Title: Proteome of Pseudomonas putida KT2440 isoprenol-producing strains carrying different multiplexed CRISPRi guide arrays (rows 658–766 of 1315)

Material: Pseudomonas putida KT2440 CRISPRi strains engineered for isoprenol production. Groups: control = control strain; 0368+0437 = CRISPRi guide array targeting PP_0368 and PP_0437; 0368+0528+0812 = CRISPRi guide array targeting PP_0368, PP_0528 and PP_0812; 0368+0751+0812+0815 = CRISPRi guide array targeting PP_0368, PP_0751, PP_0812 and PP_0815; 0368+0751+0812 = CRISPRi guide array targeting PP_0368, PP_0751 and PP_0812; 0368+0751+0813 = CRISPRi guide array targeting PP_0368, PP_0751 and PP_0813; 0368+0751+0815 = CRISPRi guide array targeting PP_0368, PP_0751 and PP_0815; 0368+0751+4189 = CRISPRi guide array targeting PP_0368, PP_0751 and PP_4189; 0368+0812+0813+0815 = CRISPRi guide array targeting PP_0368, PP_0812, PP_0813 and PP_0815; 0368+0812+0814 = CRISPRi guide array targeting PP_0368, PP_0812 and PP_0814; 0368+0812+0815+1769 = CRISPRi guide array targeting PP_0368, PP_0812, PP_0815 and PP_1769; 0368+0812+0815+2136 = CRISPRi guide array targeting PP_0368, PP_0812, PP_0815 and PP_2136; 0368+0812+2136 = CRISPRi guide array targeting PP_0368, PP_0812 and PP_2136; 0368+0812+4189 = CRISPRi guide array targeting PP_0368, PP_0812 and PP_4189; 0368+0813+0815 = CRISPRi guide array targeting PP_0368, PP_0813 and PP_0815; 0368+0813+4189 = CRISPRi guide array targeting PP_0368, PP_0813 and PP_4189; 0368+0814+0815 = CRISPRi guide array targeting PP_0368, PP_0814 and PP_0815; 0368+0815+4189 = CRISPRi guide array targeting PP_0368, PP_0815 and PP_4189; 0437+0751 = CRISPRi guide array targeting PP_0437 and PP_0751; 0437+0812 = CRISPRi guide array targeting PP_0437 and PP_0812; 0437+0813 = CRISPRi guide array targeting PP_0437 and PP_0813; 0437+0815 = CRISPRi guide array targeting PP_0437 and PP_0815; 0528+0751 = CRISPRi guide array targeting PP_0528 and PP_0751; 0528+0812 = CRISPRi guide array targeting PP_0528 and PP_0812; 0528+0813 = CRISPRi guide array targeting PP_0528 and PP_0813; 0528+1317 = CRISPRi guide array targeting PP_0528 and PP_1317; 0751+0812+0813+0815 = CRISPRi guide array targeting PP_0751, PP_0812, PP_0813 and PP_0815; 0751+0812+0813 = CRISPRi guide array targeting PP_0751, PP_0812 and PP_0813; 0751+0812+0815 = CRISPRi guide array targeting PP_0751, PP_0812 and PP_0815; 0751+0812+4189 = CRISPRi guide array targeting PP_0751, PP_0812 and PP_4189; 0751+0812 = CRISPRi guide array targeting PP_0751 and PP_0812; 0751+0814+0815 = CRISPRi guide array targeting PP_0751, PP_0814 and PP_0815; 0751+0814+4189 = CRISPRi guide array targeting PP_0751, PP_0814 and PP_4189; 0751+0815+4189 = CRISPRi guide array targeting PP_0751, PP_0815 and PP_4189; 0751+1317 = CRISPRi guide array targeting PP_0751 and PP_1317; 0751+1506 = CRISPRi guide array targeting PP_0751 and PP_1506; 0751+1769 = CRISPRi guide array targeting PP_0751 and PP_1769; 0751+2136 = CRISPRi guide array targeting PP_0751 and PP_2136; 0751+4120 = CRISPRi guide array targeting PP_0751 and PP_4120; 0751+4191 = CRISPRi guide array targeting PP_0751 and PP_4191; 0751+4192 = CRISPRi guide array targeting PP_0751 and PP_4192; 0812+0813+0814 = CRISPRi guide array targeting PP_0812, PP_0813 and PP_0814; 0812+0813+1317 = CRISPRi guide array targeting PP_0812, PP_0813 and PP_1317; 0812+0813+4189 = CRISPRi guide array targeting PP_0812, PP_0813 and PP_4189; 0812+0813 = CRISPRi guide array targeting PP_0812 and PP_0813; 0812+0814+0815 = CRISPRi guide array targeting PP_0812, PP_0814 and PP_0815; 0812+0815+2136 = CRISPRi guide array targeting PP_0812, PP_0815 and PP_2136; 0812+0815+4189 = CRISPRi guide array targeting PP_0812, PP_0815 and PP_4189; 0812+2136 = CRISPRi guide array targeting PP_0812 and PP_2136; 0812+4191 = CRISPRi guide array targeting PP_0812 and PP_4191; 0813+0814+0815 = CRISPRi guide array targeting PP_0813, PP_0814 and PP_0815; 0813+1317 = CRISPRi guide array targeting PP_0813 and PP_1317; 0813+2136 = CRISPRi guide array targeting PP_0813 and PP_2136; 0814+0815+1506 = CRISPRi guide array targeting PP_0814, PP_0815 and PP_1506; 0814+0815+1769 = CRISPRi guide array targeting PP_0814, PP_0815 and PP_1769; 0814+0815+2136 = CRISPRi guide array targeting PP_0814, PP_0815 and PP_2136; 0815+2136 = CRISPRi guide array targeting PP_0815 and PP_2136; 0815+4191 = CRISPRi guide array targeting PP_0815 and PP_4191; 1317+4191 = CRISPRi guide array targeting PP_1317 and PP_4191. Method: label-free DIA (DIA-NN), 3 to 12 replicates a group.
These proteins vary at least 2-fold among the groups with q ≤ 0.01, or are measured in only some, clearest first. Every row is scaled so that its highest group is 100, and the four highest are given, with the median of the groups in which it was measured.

gene_name	protein	levels
PP_3525	FAD/FMN-containing dehydrogenase	0814+0815+1506 (100), 0528+0751 (70), 0437+0813 (66), 0751+0812+0813+0815 (63), median of 47 (18)
PP_1983	PAS/PAC/GAF sensor-containing diguanylate cyclase/phosphodiesterase	0812+0815+4189 (100), 0528+1317 (69), 0368+0751+0815 (59), 0812+0814+0815 (57), median of 46 (26)
PP_4834	SPFH domain/Band 7 family protein	0368+0813+0815 (100), 0368+0815+4189 (97), 0368+0751+0812+0815 (95), 0528+0813 (94), median of 59 (68)
PP_1269	Universal stress protein family	0751+0812+0815 (100), 0751+1317 (16), 0751+2136 (15), 0368+0812+0815+1769 (14), median of 14 (8)
lon-I	Lon protease	0751+4191 (100), 0751+4192 (92), 0751+0812+0815 (88), 0437+0751 (87), median of 59 (70)
PP_1816	Alcohol dehydrogenase, zinc-containing	0368+0751+0815 (100), 0368+0814+0815 (100), 0437+0815 (97), 0812+0814+0815 (93), median of 59 (63)
hemL	Glutamate-1-semialdehyde 2,1-aminomutase	0814+0815+1769 (100), 0368+0751+0812 (88), 0751+4120 (84), 0368+0812+0814 (84), median of 59 (50)
csrA	Translational regulator CsrA	0437+0812 (100), 0368+0813+0815 (85), 0437+0813 (80), 0812+0813+4189 (80), median of 59 (48)
lpdV	Dihydrolipoyl dehydrogenase	0528+0751 (100), 0528+1317 (92), 0751+1506 (70), 0751+4120 (67), median of 52 (31)
PP_0353	Exonuclease	0751+0812+0815 (100), 0751+4120 (94), 0751+0812+0813 (86), 0368+0751+0813 (78), median of 52 (34)
aroQ1	3-dehydroquinate dehydratase 1	0437+0812 (100), 0368+0751+0815 (95), 0368+0813+0815 (88), 0528+1317 (86), median of 59 (59)
ychF	Ribosome-binding ATPase YchF	0368+0812+2136 (100), 0812+2136 (95), 0751+1506 (91), 0528+0751 (90), median of 59 (74)
parB	Probable chromosome-partitioning protein ParB	0751+1317 (100), 0751+2136 (96), 0368+0812+2136 (85), 0751+0812+0813 (77), median of 59 (59)
ccoO-II	Cytochrome c oxidase subunit, cbb3-type	0751+0812+0813+0815 (100), 0368+0815+4189 (97), 0812+0813+1317 (96), 0812+0815+2136 (93), median of 56 (67)
PP_5350	Transcriptional regulator, RpiR family	0751+0812+0815 (100), 0368+0751+0815 (97), 0751+0812+0813 (96), 0812+0814+0815 (91), median of 37 (68)
PP_4379	Beta-ketoacyl-acyl-carrier-protein synthase I	0368+0812+2136 (100), 0368+0751+0813 (76), 0751+0814+4189 (76), 0812+0813+4189 (75), median of 59 (60)
czrSA	Sensor protein	0751+0814+4189 (100), 0528+1317 (94), 0751+0812+0813 (90), 0812+0813+4189 (88), median of 53 (51)
argE	Acetylornithine deacetylase	0751+4191 (100), 0368+0751+4189 (91), 0368+0751+0812 (88), 0368+0751+0813 (86), median of 59 (54)
PP_4260	FixH family protein	0368+0814+0815 (100), 0368+0751+0815 (94), 0368+0812+0815+2136 (92), 0368+0812+0813+0815 (92), median of 59 (50)
ssb	Single-stranded DNA-binding protein	0751+0812 (100), 0528+0813 (98), 0751+4120 (98), 0815+4191 (97), median of 59 (68)
PP_2220	C4-type zinc finger protein, DksA/TraR family	0751+1506 (100), 0751+1769 (94), 0751+1317 (92), 0751+4191 (83), median of 49 (48)
PP_3107	DUF1795 domain-containing protein	0751+0812+0813+0815 (100), 0368+0751+0812+0815 (96), 0812+0813+1317 (94), 0437+0751 (89), median of 59 (61)
plpB	NLPA lipoprotein	0368+0751+4189 (100), 0751+2136 (98), 0751+0814+4189 (84), 0751+1317 (83), median of 59 (48)
quiA	Quinate dehydrogenase (Quinone)	0814+0815+1506 (100), 0751+0812+0815 (88), 0812+0814+0815 (67), 0813+0814+0815 (54), median of 52 (17)
PP_0858	Methionine/glutamine aminotransferase	0812+0814+0815 (100), 0813+0814+0815 (82), 0751+0814+0815 (76), 0815+2136 (75), median of 51 (26)
PP_2330	ATP-grasp domain-containing protein	0812+0813+4189 (100), 0368+0812+2136 (93), 0814+0815+2136 (87), 0368+0751+0812 (84), median of 42 (47)
PP_0536	Hemerythrin-like domain-containing protein	0437+0815 (100), 0814+0815+2136 (92), 0437+0812 (90), 0813+0814+0815 (86), median of 43 (50)
tgt	Queuine tRNA-ribosyltransferase	0751+0812+4189 (100), 0368+0812+4189 (96), 0812+0815+2136 (95), 0368+0815+4189 (95), median of 59 (74)
aroB	3-dehydroquinate synthase	0751+4191 (100), 0528+0751 (92), 0814+0815+1769 (88), 0751+1506 (88), median of 59 (71)
flhF	Flagellar biosynthesis protein FlhF	0815+4191 (100), 0812+4191 (97), control (88), 0751+1769 (86), median of 59 (65)
opgG	Glucans biosynthesis protein G	0751+4192 (100), 1317+4191 (95), 0751+4191 (95), 0812+4191 (93), median of 59 (68)
PP_1352	Nucleotide-binding protein PP_1352	0751+2136 (100), 0528+0812 (100), 0751+4191 (98), 0751+0812 (96), median of 59 (69)
PP_4748	Amino acid ABC transporter, periplasmic amino acid-binding protein	0812+0813+4189 (100), 0812+0813+1317 (68), 0812+0813+0814 (68), 0751+0812+0813 (67), median of 48 (22)
quiP	Acyl-homoserine lactone acylase QuiP	0751+4192 (100), 0368+0751+4189 (95), 0437+0815 (85), 0437+0812 (85), median of 57 (50)
gcvP2	Glycine dehydrogenase (decarboxylating) 2	0528+1317 (100), 0751+0814+4189 (93), 1317+4191 (90), 0437+0815 (80), median of 56 (43)
mrcA	Penicillin-binding protein 1A	0368+0751+4189 (100), 1317+4191 (92), 0751+4192 (88), 0813+1317 (81), median of 59 (63)
rpoZ	DNA-directed RNA polymerase subunit omega	0751+1317 (100), 0437+0751 (89), 0751+2136 (80), 0812+0813 (69), median of 59 (54)
truB	tRNA pseudouridine synthase B	0751+4120 (100), 0528+0813 (97), 0751+1769 (96), 0812+0813 (93), median of 59 (76)
scpC	Propionyl-CoA:succinate CoA transferase	0437+0751 (100), 0751+4192 (97), 0751+4191 (92), 0751+0812 (88), median of 52 (47)
PP_3141	Glycosyl transferase, WecB/TagA/CpsF family	0813+0814+0815 (100), 0815+2136 (94), 0368+0815+4189 (92), 0814+0815+1506 (92), median of 49 (12)
PP_2355	Response regulator receiver protein	0368+0751+4189 (100), 0368+0814+0815 (93), 0368+0813+0815 (91), 0368+0812+0814 (90), median of 59 (63)
PP_0088	Alkanal monooxygenase	0368+0813+0815 (100), 0368+0814+0815 (97), 0368+0751+0815 (96), 0368+0812+0813+0815 (96), median of 59 (56)
hbd	3-hydroxybutyryl-CoA dehydrogenase	0751+4120 (100), 0814+0815+1769 (78), 0815+4191 (77), 0815+2136 (77), median of 58 (52)
trmB	tRNA (guanine-N(7)-)-methyltransferase	0751+0814+4189 (100), 0368+0813+4189 (93), 0812+0813+0814 (92), 0437+0751 (87), median of 59 (57)
PP_1661	Dehydrogenase subunit	0528+1317 (100), 0368+0812+0813+0815 (98), 0813+1317 (83), 0368+0751+0815 (80), median of 38 (37)
xpt	Xanthine phosphoribosyltransferase	0368+0812+2136 (100), 0751+2136 (95), 0368+0751+4189 (94), 0815+4191 (93), median of 59 (70)
PP_0886	DUF541 domain-containing protein	0437+0813 (100), 0813+0814+0815 (100), 0528+0751 (95), 0815+2136 (91), median of 59 (67)
PP_4515	Transcriptional regulator, MarR family	0815+2136 (100), 0815+4191 (99), 0814+0815+1506 (94), 0751+1769 (93), median of 59 (71)
mcpG	Methyl-accepting chemotaxis protein McpG	0751+0812+0815 (100), 0368+0812+0814 (77), 0368+0814+0815 (77), 0368+0751+0813 (76), median of 59 (60)
PP_3174	Oxidoreductase	0814+0815+1506 (100), 0437+0815 (95), 0815+2136 (89), 0751+0812+0815 (79), median of 57 (50)
PP_1526	Beta-(1-3)-glucosyl transferase	0751+4192 (100), 0751+0812+0815 (97), 1317+4191 (96), 0814+0815+1506 (93), median of 58 (48)
tufA	Elongation factor Tu-A	0368+0813+4189 (100), 0812+2136 (94), 0751+0812 (94), 0368+0812+2136 (93), median of 59 (80)
ydiU	Protein nucleotidyltransferase YdiU	0813+2136 (100), 0751+0812 (91), 0751+1506 (91), 0751+4191 (84), median of 59 (35)
PP_2084	Putative 4-hydroxy-4-methyl-2-oxoglutarate aldolase	0437+0813 (100), 0751+0812+0815 (99), 0814+0815+1506 (97), 0815+2136 (92), median of 59 (62)
nadK	NAD kinase	0812+0813+4189 (100), 0368+0814+0815 (85), 0437+0812 (68), 0815+2136 (50), median of 59 (30)
panC	Pantothenate synthetase	0437+0812 (100), 0368+0437 (90), 0751+0812+0815 (86), 0368+0751+0813 (86), median of 59 (57)
ureG	Urease accessory protein UreG	0528+0751 (100), 0812+0814+0815 (97), 0815+2136 (94), 0813+0814+0815 (94), median of 59 (68)
ispF	2-C-methyl-D-erythritol 2,4-cyclodiphosphate synthase	0812+0813+4189 (100), 0368+0751+0812 (93), 0368+0751+0813 (93), 0368+0812+0814 (91), median of 59 (43)
mfd	Transcription-repair-coupling factor	0813+0814+0815 (100), 0368+0814+0815 (100), 0814+0815+1506 (99), 0368+0813+4189 (97), median of 59 (75)
msbA	ATP-dependent lipid A-core flippase	0812+0813+1317 (100), 0368+0813+0815 (84), 0751+0814+0815 (80), 0368+0812+0815+2136 (79), median of 59 (53)
PP_4508	Transcriptional regulator, AraC family	0751+0812 (100), 0751+0812+0813 (82), 0814+0815+1769 (78), 0528+0751 (76), median of 45 (43)
tsaD	tRNA N6-adenosine threonylcarbamoyltransferase	0368+0812+2136 (100), 0751+0812 (96), 0368+0813+4189 (94), 0812+2136 (92), median of 59 (75)
PP_5070	ParA family protein	0815+2136 (100), 0813+0814+0815 (94), 0368+0815+4189 (86), 0814+0815+1506 (84), median of 46 (41)
groES	Co-chaperonin GroES	0437+0751 (100), 0528+0813 (94), 0751+0812 (82), 0813+2136 (80), median of 59 (59)
aroK	Shikimate kinase	0437+0813 (100), 0751+4191 (100), 0751+1769 (99), 0812+2136 (98), median of 59 (65)
PP_1826	Hydrolase, isochorismatase family	0368+0812+2136 (100), 0368+0528+0812 (99), 0368+0812+4189 (90), 0751+2136 (90), median of 59 (72)
PP_5331	Long-chain acyl-CoA thioester hydrolase	0368+0813+0815 (100), 0368+0813+4189 (99), 0368+0814+0815 (99), 0814+0815+2136 (98), median of 58 (33)
ispB	Octaprenyl diphosphate synthase	0368+0751+4189 (100), 0368+0812+4189 (96), 0751+0814+4189 (95), 0528+0813 (94), median of 59 (73)
PP_4582	MFS transporter	0751+4191 (100), 1317+4191 (95), 0812+4191 (94), 0368+0528+0812 (93), median of 59 (56)
mlaD	Phospholipid ABC transporter binding protein	0368+0813+4189 (100), 0368+0528+0812 (100), 0368+0751+0812 (95), 0814+0815+1506 (90), median of 59 (63)
PP_4775	Glycine zipper family protein	0751+4192 (100), 1317+4191 (84), 0368+0751+4189 (82), 0751+4191 (77), median of 33 (19)
PP_2678	Hydrolase	0528+1317 (100), 0528+0751 (68), 0528+0813 (52), 0751+1506 (39), median of 12 (25)
PP_0357	Glycine cleavage system transcriptional repressor	0751+0812+0815 (100), 0812+0814+0815 (83), 0815+2136 (82), 0813+1317 (79), median of 57 (42)
aspC	Aminotransferase	0368+0751+4189 (100), 0368+0815+4189 (99), 0812+0815+4189 (63), 0814+0815+2136 (45), median of 7 (45)
ttcA	tRNA-cytidine(32) 2-sulfurtransferase	0368+0812+2136 (100), 0528+0812 (97), 0812+0815+2136 (94), 0814+0815+1506 (90), median of 59 (57)
uvrD	DNA 3'-5' helicase	0812+2136 (100), 0751+4192 (96), 0751+2136 (94), 0751+1506 (92), median of 59 (73)
oprG	Outer membrane protein OprG	0751+0812+0815 (100), 0368+0528+0812 (80), 0814+0815+1769 (72), 0812+0813 (70), median of 59 (38)
xthA	Exodeoxyribonuclease III / apurinic/apyrimidinic endodeoxyribonuclease VI	0368+0528+0812 (100), 0368+0751+0812 (94), 0368+0812+2136 (92), 0437+0812 (88), median of 59 (67)
PP_4470	Transcriptional regulator (Arc domain-containing)	0812+0815+2136 (100), 0368+0751+0812+0815 (96), 0437+0812 (96), 0437+0815 (93), median of 58 (59)
rplL	Large ribosomal subunit protein bL12	0813+2136 (100), 0751+4120 (99), 0437+0751 (99), 0751+1769 (99), median of 59 (60)
PP_3509	Bleomycin resistance protein	0814+0815+1506 (100), 0368+0528+0812 (65), 0437+0751 (59), 0437+0815 (58), median of 59 (38)
ccoN-II	cytochrome-c oxidase	0751+1506 (100), 0437+0813 (82), 0813+1317 (81), control (80), median of 49 (55)
corC	Magnesium and cobalt efflux protein CorC	0368+0751+0813 (100), 0751+0812+0813 (99), 0368+0751+4189 (97), 0814+0815+2136 (97), median of 59 (74)
bfr-II	Bacterioferritin	0751+0812+0815 (100), 0751+0812+0813 (99), 0528+1317 (98), 0437+0815 (95), median of 59 (61)
pstS	Phosphate-binding protein PstS	0815+2136 (100), 0437+0815 (91), 0814+0815+1506 (86), 0368+0751+0815 (85), median of 55 (38)
PP_3535	Glutathione hydrolase proenzyme	0814+0815+1506 (100), 0437+0815 (53), 0368+0812+0815+2136 (49), 0368+0814+0815 (47), median of 49 (23)
ybgJ	Allophanate hydrolase subunit	0751+0812 (100), 0368+0751+0815 (97), 0368+0812+0815+2136 (79), 0437+0815 (77), median of 59 (49)
PP_2103	Uncharacterized protein	0368+0814+0815 (100), 0813+0814+0815 (98), 0368+0813+0815 (96), 0368+0751+0815 (94), median of 35 (37)
uup	ATP-binding protein Uup	0751+1769 (100), control (97), 0368+0437 (95), 0812+4191 (94), median of 59 (76)
rseP	Zinc metalloprotease	0528+0751 (100), 0815+4191 (93), 0751+4192 (91), 0751+1506 (90), median of 52 (41)
rluD	Pseudouridine synthase	0368+0751+4189 (100), 0751+4191 (98), 0751+4192 (91), 1317+4191 (82), median of 59 (58)
yciK	Oxidoreductase	0368+0751+0812+0815 (100), 0812+0815+4189 (95), 0751+0812 (95), 0751+0812+0813 (94), median of 59 (79)
grpE	Protein GrpE	0437+0812 (100), 0368+0813+4189 (88), 0437+0751 (87), 0528+0813 (87), median of 59 (65)
flgG	Flagellar basal-body rod protein FlgG	0751+2136 (100), 0751+0812+0813+0815 (93), 0751+4120 (78), 0751+0812+0813 (73), median of 50 (41)
yjiY	Transporter	0368+0815+4189 (100), 0812+0813+0814 (92), 0368+0813+4189 (91), 0813+0814+0815 (90), median of 59 (71)
cspA-I	Major cold shock protein	0368+0812+2136 (100), 0751+1769 (93), 0368+0813+4189 (86), 0812+0813+1317 (74), median of 44 (50)
PP_0173	Transcriptional factor-related protein	0751+4192 (100), 0812+0813 (97), 0368+0815+4189 (96), 0815+2136 (90), median of 59 (61)
PP_3445	DUF1173 domain-containing protein	0814+0815+1506 (100), 0751+0812+0815 (50), 0368+0813+0815 (45), 0815+4191 (41), median of 48 (18)
PP_3546	histidine kinase	0814+0815+1506 (100), 0528+0751 (63), 0528+1317 (62), 0812+4191 (57), median of 59 (40)
PP_1666	DUF2066 domain-containing protein	0751+0812+0815 (100), 0368+0812+0814 (78), 0437+0815 (76), 0815+2136 (76), median of 59 (55)
ampC	Beta-lactamase	0814+0815+1506 (100), 0815+2136 (100), 0368+0812+0813+0815 (96), 0368+0814+0815 (93), median of 59 (63)
metQ	Methionine ABC transporter, periplasmic binding protein	0528+0813 (100), 0437+0812 (87), 0812+0813+1317 (81), 0528+0812 (81), median of 59 (64)
PP_2125	Probable lipid kinase YegS-like	0751+4192 (100), 0368+0751+4189 (57), 0812+0813+0814 (56), 0751+0812+0813+0815 (48), median of 34 (15)
PP_0144	Metalloprotease, insulinase family	0528+1317 (100), control (98), 0814+0815+1769 (95), 0437+0813 (94), median of 44 (74)
cysD	Sulfate adenylyltransferase subunit 2	0368+0751+4189 (100), 0368+0814+0815 (92), 0368+0812+2136 (92), 0812+0815+2136 (88), median of 59 (75)
aotP	Arginine/ornithine transport ATP-binding protein AotP	0814+0815+1769 (100), 0437+0751 (92), 0437+0813 (87), 0812+0813+4189 (86), median of 59 (59)
actP-I	Acetate permease	0751+4192 (100), 0751+4191 (71), 0368+0751+0813 (68), 0751+1506 (66), median of 47 (37)
purU-II	Formyltetrahydrofolate deformylase	0368+0812+2136 (100), 0812+0815+2136 (86), 0368+0751+0812 (83), 0437+0813 (83), median of 59 (65)
rbfA	Ribosome-binding factor A	control (100), 0751+2136 (96), 0751+1317 (95), 0812+4191 (93), median of 59 (61)